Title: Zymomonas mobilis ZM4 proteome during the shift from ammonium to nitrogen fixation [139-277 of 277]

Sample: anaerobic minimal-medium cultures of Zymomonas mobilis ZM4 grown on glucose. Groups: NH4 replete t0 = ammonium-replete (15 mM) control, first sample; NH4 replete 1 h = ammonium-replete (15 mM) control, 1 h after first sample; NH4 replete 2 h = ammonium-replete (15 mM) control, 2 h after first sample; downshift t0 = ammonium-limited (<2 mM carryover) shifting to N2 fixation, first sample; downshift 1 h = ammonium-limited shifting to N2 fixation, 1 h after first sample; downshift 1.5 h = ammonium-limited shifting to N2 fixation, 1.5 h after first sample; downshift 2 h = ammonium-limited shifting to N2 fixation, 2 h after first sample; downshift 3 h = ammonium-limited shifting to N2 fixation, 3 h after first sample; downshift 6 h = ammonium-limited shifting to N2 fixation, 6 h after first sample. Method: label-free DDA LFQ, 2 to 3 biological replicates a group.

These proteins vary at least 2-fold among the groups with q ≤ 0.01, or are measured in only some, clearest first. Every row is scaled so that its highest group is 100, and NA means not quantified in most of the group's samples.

Gene or accession	Protein	NH4 replete t0	NH4 replete 1 h	NH4 replete 2 h	downshift t0	downshift 1 h	downshift 1.5 h	downshift 2 h	downshift 3 h	downshift 6 h
ZMO0388	Uncharacterized protein	27	48	68	100	72	33	34	25	20
ZMO2033	Transcriptional regulator, XRE family	29	31	26	33	37	45	42	75	100
ZMOp309		80	45	80	100	40	11	83	31	76
thiC	Phosphomethylpyrimidine synthase	98	100	98	99	100	93	86	70	47
ZMO1424		44	48	54	48	59	58	60	63	100
ZMO1116	Glutamate synthase, small subunit	97	100	94	68	62	62	60	58	45
ZMO0935	Glutathione S-transferase domain protein	47	46	55	47	52	57	64	74	100
ZMO1205	Uncharacterized protein	89	100	72	85	74	48	35	31	32
ddh	2-hydroxyacid dehydrogenase homolog	38	34	49	34	43	62	64	76	100
ZMO1406	Alpha/beta hydrolase fold protein	49	52	57	51	58	67	68	78	100
ZMO1729	DUF2794 domain-containing protein	98	100	87	82	86	72	64	52	33
ZMO1461	Aminoglycoside phosphotransferase	70	50	51	100	68	61	49	45	26
ZMO1919	Thiol-disulfide isomerase	42	42	43	44	52	60	69	79	100
ZMO1325	Nucleotide-binding protein ZMO1325	51	50	48	50	52	61	69	84	100
rpoH	RNA polymerase sigma factor RpoH	39	40	47	44	49	59	51	52	100
ZMO1602	Acyl-CoA:diacylglycerol acyltransferase	47	51	47	49	51	53	58	65	100
ZMOp430		73	79	74	100	40	19	35	24	40
ZMO1545	Heat shock protein DnaJ domain protein	93	82	87	100	39	28	21	50	53
ZMO1813		38	40	38	36	47	57	64	69	100
ZMO1286	Sorbitol dehydrogenase small subunit	41	39	52	34	51	59	60	63	100
ZMO1231	Single-stranded-DNA-specific exonuclease RecJ	100	100	86	95	78	69	55	51	39
ZMOp434		72	72	80	71	53	40	44	65	100
ZMO0724		95	100	99	83	79	69	65	55	48
ZMO1511	DUF4167 domain-containing protein	96	100	95	90	84	73	67	57	47
ZMO1700	Uncharacterized protein	43	39	48	42	39	29	35	46	100
ZMO1334	YceI family protein	49	60	65	54	62	69	74	80	100
mutM	Formamidopyrimidine-DNA glycosylase	53	48	49	57	62	61	63	69	100
ihfA	Integration host factor subunit alpha	41	52	50	47	54	62	66	82	100
ZMO0231	Uncharacterized protein	50	51	53	48	71	96	100	76	58
ZMO1284	Gluconate 2-dehydrogenase (Acceptor)	47	55	64	47	52	65	73	86	100
ZMO2023	peptidoglycan lytic exotransglycosylase	95	97	86	100	80	70	63	48	39
ZMO2014	Uncharacterized protein	97	98	100	87	76	67	60	52	49
ZMO0976	Mutant aldo/keto reductase	48	48	50	48	51	52	53	56	100
ZMO0641	Flagellar hook-length control protein-like C-terminal domain-containing protein	100	90	94	99	63	NA	35	47	28
bioB	Biotin synthase	95	96	100	88	78	72	68	55	49
ZMO0394	Uncharacterized protein	55	51	68	100	67	34	29	29	24
ZMO0571	Binding-protein-dependent transport systems inner membrane component	34	38	47	45	49	50	64	74	100
ZMO1317	Thymidylate kinase	100	89	89	83	73	57	46	42	53
ZMO1946	Short-chain dehydrogenase/reductase SDR	18	23	33	38	44	40	44	69	100
ZMO1628	PepSY-associated TM helix domain protein	33	32	30	32	46	50	46	55	100
ZMO0962	N-acetylglucosamine-6-phosphate deacetylase	85	87	100	84	81	77	63	58	42
ZMO0219	Helicase domain protein	96	96	100	90	82	72	69	59	47
ZMO0055	Probable membrane transporter protein	54	51	44	100	43	27	36	26	22
ZMO1341	Metalloprotease	52	54	57	50	59	58	62	70	100
ZMO0383	Uncharacterized protein	53	46	53	100	68	45	46	38	34
ZMO1344	Aldo/keto reductase	42	45	47	46	51	50	54	54	100
ZMO0319	WGR domain protein	43	47	31	58	57	65	65	69	100
rlmN	Dual-specificity RNA methyltransferase RlmN	98	99	100	88	81	76	66	59	49
ZMOp407		32	30	23	13	33	34	35	42	100
ZMOp325		79	75	70	80	73	60	50	44	100
ZMO0639	Uncharacterized protein	100	87	70	91	54	43	51	83	82
ZMO0039		100	98	87	100	80	67	63	61	50
ZMO1750	Proteinase inhibitor I42 chagasin domain-containing protein	43	50	65	46	53	56	62	69	100
ZMO1507		100	76	83	79	72	61	55	51	39
ZMO1753	ferredoxin--NADP(+) reductase	52	58	81	51	61	50	44	42	100
ZMOp201		95	90	79	100	67	39	37	51	75
ZMO1354	OmpA/MotB domain protein	54	78	100	54	43	35	30	38	48
ZMO1158	Aspartate racemase	49	53	55	54	60	61	70	73	100
ZMO1920	Sulfur globule protein	25	30	37	31	35	44	48	65	100
greA	Transcription elongation factor GreA	95	100	100	83	85	74	62	55	49
ZMO0215	5-formyltetrahydrofolate cyclo-ligase	47	49	53	54	55	60	56	58	100
ZMO1039	Ribonucleoside-diphosphate reductase	94	100	92	95	88	75	61	57	49
ZMO0373	HTH cro/C1-type domain-containing protein	47	59	100	60	47	38	37	18	25
ZMO0380	Portal protein	49	24	66	100	91	58	39	56	54
sacC	Extracellular sucrase	47	48	56	100	67	59	49	43	36
tilS	tRNA(Ile)-lysidine synthase	74	93	100	89	48	28	20	20	36
ZMO0301	PepSY-associated TM helix domain protein	85	76	69	100	69	65	62	57	40
ZMO1440	Porin domain-containing protein	57	61	51	61	39	42	51	61	100
ZMOp332		80	87	70	63	57	40	56	80	100
pth	Peptidyl-tRNA hydrolase	99	92	95	100	91	84	80	67	46
ZMO0112	PepSY domain-containing protein	51	49	56	46	49	46	51	65	100
ZMO1034	Calcium-binding EF-hand-containing protein	50	54	50	53	58	54	54	55	100
ZMO0754	Sterol-binding domain protein	80	82	92	100	79	58	48	38	44
ZMO1352	Inner membrane protein YbhL	75	26	56	48	63	64	75	65	100
rpmA	Large ribosomal subunit protein bL27	87	83	100	73	67	70	54	55	32
ZMO0622	Uncharacterized protein	100	100	88	91	69	54	47	49	66
ZMO1818	4Fe-4S ferredoxin iron-sulfur binding domain protein	41	42	42	40	43	63	67	80	100
ZMO1268	DNA-binding MarR family transcriptional regulator	90	83	87	100	78	60	56	43	44
ZMO1780	Antibiotic biosynthesis monooxygenase	50	55	61	54	72	99	100	99	100
ZMOp102		51	55	79	66	46	37	44	57	100
ZMOp206		52	54	49	60	61	64	64	83	100
ZMO0083	Chemotaxis protein CheA	100	100	93	92	64	60	70	66	44
ZMOp101		69	55	38	100	38	21	30	34	43
ZMO1088		76	68	46	98	49	41	44	55	100
ZMO1773	Aldo/keto reductase	49	48	52	51	56	65	66	69	100
proB	Glutamate 5-kinase	86	93	100	84	78	65	57	49	45
ZMO0079	Response regulator receiver protein	93	98	100	92	72	61	52	46	50
ZMOp219		77	88	98	100	70	51	48	54	76
ZMO0665	YnbE-like lipoprotein	100	65	35	100	91	76	95	68	76
ZMOp231		83	84	78	87	54	45	48	74	100
ZMO0399	Peptidase S74 domain-containing protein	60	58	73	100	76	68	59	57	40
ZMO1060	Superoxide dismutase	41	41	81	38	49	57	68	55	100
ZMO0718		81	81	100	76	55	39	38	55	48
ZMO1660	Rap1a immunity protein domain-containing protein	92	82	89	100	77	68	61	56	45
sacB	Levansucrase	63	62	74	100	78	58	55	57	38
ZMO1337	Putative quercetin 2,3-dioxygenase ZMO1337	46	46	53	56	62	60	66	74	100
ZMO1464	Uncharacterized protein	42	32	48	63	41	29	44	71	100
ZMO1497	Amino acid permease-associated region	61	51	45	74	78	81	93	100	92
ZMO0213	Outer membrane autotransporter barrel domain protein	66	66	42	91	84	88	100	100	94
ZMO0961	Cytochrome c class I	49	59	59	52	62	65	72	72	100
ZMO1426	DNA repair protein RadC	75	66	60	100	67	53	39	32	53
ZMO1860	VIT family protein	99	100	60	87	58	60	54	59	40
ZMO1491	Outer membrane protein beta-barrel domain-containing protein	66	100	67	73	52	40	30	39	42
ruvC	Crossover junction endodeoxyribonuclease RuvC	100	85	90	89	90	80	71	55	46
ZMO1522	TonB-dependent receptor	91	79	46	100	67	63	55	60	45
ZMO0994	Late embryogenesis abundant protein	58	64	77	47	62	63	78	76	100
ZMO0613	Flagellar basal-body rod protein FlgC	100	79	59	83	45	47	63	85	70
ZMO0591	NifU-like involved in Fe-S cluster formation	100	85	62	96	58	28	25	34	58
ZMO1043	LemA family protein	64	38	45	52	70	64	83	70	100
ZMO1276	Uncharacterized protein	72	66	100	69	78	56	53	28	50
ZMO0877	Uncharacterized protein	79	100	75	79	66	65	63	79	48
ZMO1572	Cytochrome d ubiquinol oxidase, subunit II	64	45	33	100	68	54	59	61	66
ZMO1801	Integration host factor subunit beta	45	50	50	47	67	69	71	76	100
ZMO1569	Pyruvate formate-lyase-activating enzyme	94	100	90	77	60	50	51	47	63
ZMO0331	Murein endopeptidase K	37	38	57	42	39	57	63	48	100
ZMOp217		81	100	87	94	40	36	36	64	49
ZMO2001	Uncharacterized protein	NA	NA	52	100	NA	NA	37	43	NA
ZMO0387	Phage major head protein	59	62	69	100	88	70	65	63	45
ZMO0389	Constituent protein	47	53	72	100	94	60	58	61	62
ZMO1576	Short-chain dehydrogenase/reductase SDR	49	47	45	44	59	53	64	62	100
ZMO1261	Extracellular solute-binding protein family 3	70	52	57	100	76	78	72	63	46
ZMO0398	Uncharacterized protein	62	59	76	100	97	76	55	54	46
ZMO1143	Chloramphenicol acetyltransferase	100	88	79	98	77	69	73	68	47
ZMO1463	TonB-dependent receptor	70	69	60	100	65	63	59	63	49
ZMO0566	Major facilitator superfamily MFS_1	85	94	91	100	86	77	80	45	39
ZMO1465	Serine transporter	89	78	67	100	80	65	72	53	46
ZMO0966	Drug resistance transporter, EmrB/QacA subfamily	75	71	87	100	62	63	68	35	40
ZMO0357	Rod shape-determining protein MreD	71	98	76	85	50	41	NA	NA	100
ZMO0736	Biotin carboxyl carrier protein of acetyl-CoA carboxylase	100	94	100	92	64	44	46	39	53
ZMO0001	TonB-dependent receptor plug	82	71	54	100	63	63	63	66	47
ZMOp236		61	75	47	43	70	54	61	86	100
ssuB	Aliphatic sulfonates import ATP-binding protein SsuB	69	43	51	100	77	73	67	63	40
ZMO1849	Alginate export domain-containing protein	47	59	59	100	59	70	58	58	56
ZMO0901	Phage protein	55	43	46	61	57	79	78	80	100
ZMO1083	Cellulose synthase catalytic subunit [UDP-forming]	100	88	67	96	55	50	43	44	70
ZMO0562	Aminotransferase class I and II	80	57	67	100	79	69	69	72	49
ZMO0266	Uncharacterized protein	99	100	65	98	85	71	74	60	43
ZMO0099	Major facilitator superfamily MFS_1	100	62	55	90	63	57	54	54	45
ZMO1587	Uncharacterized protein	49	47	68	68	94	60	65	81	100